Title: Proteome of resting and 24 h activated naive CD4 T cells from wild-type and T cell-specific Cct8 knockout mice, second experiment

Lymph node naive CD4 T cells from wild-type mice and from mice lacking the chaperonin subunit Cct8 in T cells were analysed either directly after sorting or after 24 hours of stimulation through CD3 and CD28. CCT (TRiC) is the eukaryotic cytosolic chaperonin that folds actin, tubulin and other proteins, and losing one subunit generally destabilises the whole complex.

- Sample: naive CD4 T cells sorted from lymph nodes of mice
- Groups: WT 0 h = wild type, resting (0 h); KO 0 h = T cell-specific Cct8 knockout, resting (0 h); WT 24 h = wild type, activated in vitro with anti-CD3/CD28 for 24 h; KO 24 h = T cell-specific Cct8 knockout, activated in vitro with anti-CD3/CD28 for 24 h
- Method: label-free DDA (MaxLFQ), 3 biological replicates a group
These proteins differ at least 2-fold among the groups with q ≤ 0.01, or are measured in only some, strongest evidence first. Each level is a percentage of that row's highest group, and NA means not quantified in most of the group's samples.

Programmed cell death protein 4 (Pdcd4): WT 0 h = 100, KO 0 h = 58, WT 24 h = 1, KO 24 h = <1; Phosphoserine aminotransferase (Psat1): WT 0 h = 2, KO 0 h = 2, WT 24 h = 100, KO 24 h = 44; T-cell surface glycoprotein CD3 zeta chain (Cd247): WT 0 h = 100, KO 0 h = 97, WT 24 h = 7, KO 24 h = 37; Amino acid transporter heavy chain SLC3A2 (Slc3a2): WT 0 h = 8, KO 0 h = 8, WT 24 h = 100, KO 24 h = 54; T-complex protein 1 subunit gamma (Cct3): WT 0 h = 71, KO 0 h = 15, WT 24 h = 100, KO 24 h = 23; T-complex protein 1 subunit epsilon (Cct5): WT 0 h = 75, KO 0 h = 9, WT 24 h = 100, KO 24 h = 19; Tubulin alpha-1A chain (Tuba1a/Tuba3a/Tuba8): WT 0 h = 87, KO 0 h = 22, WT 24 h = 100, KO 24 h = 30; T-complex protein 1 subunit theta (Cct8): WT 0 h = 44, KO 0 h = 9, WT 24 h = 100, KO 24 h = 9; T-complex protein 1 subunit zeta (Cct6a): WT 0 h = 78, KO 0 h = 12, WT 24 h = 100, KO 24 h = 16; Alanine--tRNA ligase, cytoplasmic (Aars1): WT 0 h = 10, KO 0 h = 12, WT 24 h = 100, KO 24 h = 77; Serine hydroxymethyltransferase, mitochondrial (Shmt2): WT 0 h = 25, KO 0 h = 16, WT 24 h = 100, KO 24 h = 60; Antiviral innate immune response effector IFIT1 (Ifit1): WT 0 h = 21, KO 0 h = 100, WT 24 h = 12, KO 24 h = 91; Tubulin beta-5 chain (Tubb5): WT 0 h = 84, KO 0 h = 21, WT 24 h = 100, KO 24 h = 27; T-complex protein 1 subunit alpha (Tcp1): WT 0 h = 51, KO 0 h = 15, WT 24 h = 100, KO 24 h = 32.
Monofunctional C1-tetrahydrofolate synthase, mitochondrial (Mthfd1l): WT 0 h = 60, KO 0 h = 14, WT 24 h = 100, KO 24 h = 53; Creatine kinase B-type (Ckb): WT 0 h = 42, KO 0 h = 100, WT 24 h = 14, KO 24 h = 77; Striatin (Strn): WT 0 h = 100, KO 0 h = 17, WT 24 h = 41, KO 24 h = 14; Leucine-rich PPR motif-containing protein, mitochondrial (Lrpprc): WT 0 h = 49, KO 0 h = 17, WT 24 h = 100, KO 24 h = 42; Large neutral amino acids transporter small subunit 1 (Slc7a5): WT 0 h = 11, KO 0 h = NA, WT 24 h = 100, KO 24 h = 48; Protein disulfide-isomerase A6 (Pdia6): WT 0 h = 26, KO 0 h = 30, WT 24 h = 100, KO 24 h = 93; T-complex protein 1 subunit eta (Cct7): WT 0 h = 76, KO 0 h = 16, WT 24 h = 100, KO 24 h = 21; Asparagine--tRNA ligase, cytoplasmic (Nars1): WT 0 h = 31, KO 0 h = 22, WT 24 h = 100, KO 24 h = 64; Cysteine and glycine-rich protein 1 (Csrp1): WT 0 h = 39, KO 0 h = 100, WT 24 h = 23, KO 24 h = 40; Isopentenyl-diphosphate Delta-isomerase 1 (Idi1): WT 0 h = 17, KO 0 h = NA, WT 24 h = 100, KO 24 h = 21; Proliferating cell nuclear antigen (Pcna): WT 0 h = 25, KO 0 h = 32, WT 24 h = 100, KO 24 h = 80; T-complex protein 1 subunit delta (Cct4): WT 0 h = 85, KO 0 h = 15, WT 24 h = 100, KO 24 h = 35; Cytosolic acyl coenzyme A thioester hydrolase (Acot7): WT 0 h = 23, KO 0 h = 85, WT 24 h = 57, KO 24 h = 100; L-lactate dehydrogenase B chain (Ldhb): WT 0 h = 43, KO 0 h = 100, WT 24 h = 27, KO 24 h = 64.
Gelsolin (Gsn): WT 0 h = 37, KO 0 h = 100, WT 24 h = 24, KO 24 h = 79; Prelamin-A/C (Lmna): WT 0 h = 87, KO 0 h = 73, WT 24 h = 16, KO 24 h = 100; Stress-70 protein, mitochondrial (Hspa9): WT 0 h = 54, KO 0 h = 35, WT 24 h = 100, KO 24 h = 89; Nucleolar RNA helicase 2 (Ddx21): WT 0 h = 42, KO 0 h = 33, WT 24 h = 100, KO 24 h = 69; Caprin-1 (Caprin1): WT 0 h = 20, KO 0 h = 37, WT 24 h = 100, KO 24 h = 52; Transgelin-2 (Tagln2): WT 0 h = 100, KO 0 h = 35, WT 24 h = 81, KO 24 h = 30; Protein RRP5 homolog (Pdcd11): WT 0 h = 27, KO 0 h = 19, WT 24 h = 100, KO 24 h = 67; Z-DNA-binding protein 1 (Zbp1): WT 0 h = 40, KO 0 h = 100, WT 24 h = 21, KO 24 h = 81; Multifunctional protein CAD (Cad): WT 0 h = 32, KO 0 h = 35, WT 24 h = 100, KO 24 h = 70; Septin-11 (Septin11): WT 0 h = 31, KO 0 h = 36, WT 24 h = 100, KO 24 h = 70; Chloride intracellular channel protein 4 (Clic4): WT 0 h = 23, KO 0 h = 29, WT 24 h = 56, KO 24 h = 100; Endoplasmin (Hsp90b1): WT 0 h = 44, KO 0 h = 34, WT 24 h = 91, KO 24 h = 100; Endoplasmic reticulum chaperone BiP (Hspa5): WT 0 h = 45, KO 0 h = 39, WT 24 h = 82, KO 24 h = 100; Y-box-binding protein 1 (Ybx1): WT 0 h = 32, KO 0 h = 43, WT 24 h = 100, KO 24 h = 80.
Argininosuccinate synthase (Ass1): WT 0 h = 100, KO 0 h = 45, WT 24 h = 53, KO 24 h = 31; RAS guanyl-releasing protein 2 (Rasgrp2): WT 0 h = 66, KO 0 h = 100, WT 24 h = 26, KO 24 h = 55; Fatty acid synthase (Fasn): WT 0 h = 36, KO 0 h = 35, WT 24 h = 100, KO 24 h = 62; Glycine--tRNA ligase (Gars1): WT 0 h = 31, KO 0 h = 26, WT 24 h = 100, KO 24 h = 67; T-complex protein 1 subunit beta (Cct2): WT 0 h = 82, KO 0 h = 32, WT 24 h = 100, KO 24 h = 58; Gamma-adducin (Add3): WT 0 h = 100, KO 0 h = 85, WT 24 h = 30, KO 24 h = 25; Glutamate dehydrogenase 1, mitochondrial (Glud1): WT 0 h = 100, KO 0 h = 34, WT 24 h = 66, KO 24 h = 48; Glycerol-3-phosphate dehydrogenase, mitochondrial (Gpd2): WT 0 h = 100, KO 0 h = 25, WT 24 h = 64, KO 24 h = 58; Annexin (Anxa6): WT 0 h = 69, KO 0 h = 100, WT 24 h = 45, KO 24 h = 58; E3 ubiquitin-protein ligase RNF213 (Rnf213): WT 0 h = 66, KO 0 h = 100, WT 24 h = 27, KO 24 h = 81; Rho family-interacting cell polarization regulator 2 (Ripor2): WT 0 h = 100, KO 0 h = 89, WT 24 h = NA, KO 24 h = 31; D-3-phosphoglycerate dehydrogenase (Phgdh): WT 0 h = 35, KO 0 h = 55, WT 24 h = 100, KO 24 h = 62; Eukaryotic translation initiation factor 3 subunit G (Eif3g): WT 0 h = 40, KO 0 h = 29, WT 24 h = 100, KO 24 h = 55; 28S rRNA (cytosine-C(5))-methyltransferase (Nop2): WT 0 h = 40, KO 0 h = 30, WT 24 h = 100, KO 24 h = 61.
Spectrin beta chain, non-erythrocytic 1 (Sptbn1): WT 0 h = 100, KO 0 h = 100, WT 24 h = 45, KO 24 h = 50; 60 kDa heat shock protein, mitochondrial (Hspd1): WT 0 h = 68, KO 0 h = 40, WT 24 h = 100, KO 24 h = 69; Prohibitin-2 (Phb2): WT 0 h = 83, KO 0 h = 39, WT 24 h = 100, KO 24 h = 65; Vimentin (Vim): WT 0 h = 69, KO 0 h = 100, WT 24 h = 39, KO 24 h = 64; High mobility group protein B2 (Hmgb2): WT 0 h = 81, KO 0 h = 100, WT 24 h = 45, KO 24 h = 46; Signal transducer and activator of transcription 1 (Stat1): WT 0 h = 48, KO 0 h = 100, WT 24 h = 42, KO 24 h = 85; Myb-binding protein 1A (Mybbp1a): WT 0 h = 50, KO 0 h = 42, WT 24 h = 100, KO 24 h = 74; Coronin-7 (Coro7): WT 0 h = 100, KO 0 h = 44, WT 24 h = 73, KO 24 h = 37; Inositol polyphosphate 1-phosphatase (Inpp1): WT 0 h = 80, KO 0 h = 100, WT 24 h = 31, KO 24 h = 44; Leucine--tRNA ligase, cytoplasmic (Lars1): WT 0 h = 35, KO 0 h = 38, WT 24 h = 100, KO 24 h = 69; Nuclear autoantigen Sp-100 (Sp100): WT 0 h = 100, KO 0 h = 100, WT 24 h = 40, KO 24 h = 86; Histone H2AX (H2ax): WT 0 h = 58, KO 0 h = 100, WT 24 h = 35, KO 24 h = 70; Protein mono-ADP-ribosyltransferase PARP3 (Parp3): WT 0 h = 51, KO 0 h = 100, WT 24 h = 34, KO 24 h = 60; Heat shock protein HSP 90-beta (Hsp90ab1): WT 0 h = 44, KO 0 h = 65, WT 24 h = 100, KO 24 h = 93.
28 kDa heat- and acid-stable phosphoprotein (Pdap1): WT 0 h = 42, KO 0 h = 81, WT 24 h = 100, KO 24 h = 40; Tubulin beta-4B chain (Tubb4b/Tubb4a): WT 0 h = 100, KO 0 h = 44, WT 24 h = 100, KO 24 h = 44; Polyadenylate-binding protein 1 (Pabpc1): WT 0 h = 47, KO 0 h = 52, WT 24 h = 100, KO 24 h = 73; Elongation factor Tu, mitochondrial (Tufm): WT 0 h = 100, KO 0 h = 48, WT 24 h = 91, KO 24 h = 73; Proteasome subunit alpha type-4 (Psma4): WT 0 h = 85, KO 0 h = 100, WT 24 h = 41, KO 24 h = 78; Interferon regulatory factor 4 (Irf4): WT 0 h = NA, KO 0 h = NA, WT 24 h = 100, KO 24 h = 44; Cofilin-1 (Cfl1): WT 0 h = 77, KO 0 h = 100, WT 24 h = 49, KO 24 h = 56; Protein THEMIS (Themis): WT 0 h = 71, KO 0 h = 100, WT 24 h = 44, KO 24 h = 72; Large ribosomal subunit protein eL42 (Rpl36a): WT 0 h = 43, KO 0 h = 43, WT 24 h = 100, KO 24 h = 61; SERPINE1 mRNA-binding protein 1 (Serbp1): WT 0 h = 45, KO 0 h = 55, WT 24 h = 100, KO 24 h = 59; Annexin A5 (Anxa5): WT 0 h = 70, KO 0 h = 100, WT 24 h = 45, KO 24 h = 55; Large ribosomal subunit protein uL18 (Rpl5): WT 0 h = 47, KO 0 h = 57, WT 24 h = 100, KO 24 h = 55; Proliferation-associated protein 2G4 (Pa2g4): WT 0 h = 48, KO 0 h = 53, WT 24 h = 100, KO 24 h = 74; ATP-dependent RNA helicase DDX3X (Ddx3x): WT 0 h = 49, KO 0 h = 59, WT 24 h = 89, KO 24 h = 100.
Small ribosomal subunit protein eS25 (Rps25): WT 0 h = 60, KO 0 h = 48, WT 24 h = 100, KO 24 h = 71; MICOS complex subunit Mic60 (Immt): WT 0 h = 100, KO 0 h = 47, WT 24 h = 100, KO 24 h = 69; SUN domain-containing protein 2 (Sun2): WT 0 h = 100, KO 0 h = 93, WT 24 h = 48, KO 24 h = 68; Sarcoplasmic/endoplasmic reticulum calcium ATPase 3 (Atp2a3): WT 0 h = 85, KO 0 h = 100, WT 24 h = 49, KO 24 h = 81; Diacylglycerol kinase alpha (Dgka): WT 0 h = 99, KO 0 h = 100, WT 24 h = 54, KO 24 h = 49; Small ribosomal subunit protein uS8 (Rps15a): WT 0 h = 59, KO 0 h = 49, WT 24 h = 100, KO 24 h = 53; Large ribosomal subunit protein eL8 (Rpl7a): WT 0 h = 49, KO 0 h = 50, WT 24 h = 100, KO 24 h = 67.

CCT subunits and the tubulins Tuba1a and Tubb5 are lowest in knockout cells at both time points. Activation of wild-type cells sharply lowers Pdcd4 and the CD3 zeta chain (Cd247), which is consistent with TCR engagement. It also induces serine and one-carbon enzymes (Psat1, Shmt2, Mthfd1l), amino acid transport (Slc3a2, Slc7a5) and tRNA synthetases (Aars1, Nars1). In activated knockout cells these induced proteins reach lower levels and Cd247 falls less, whereas Pdcd4 falls just as far.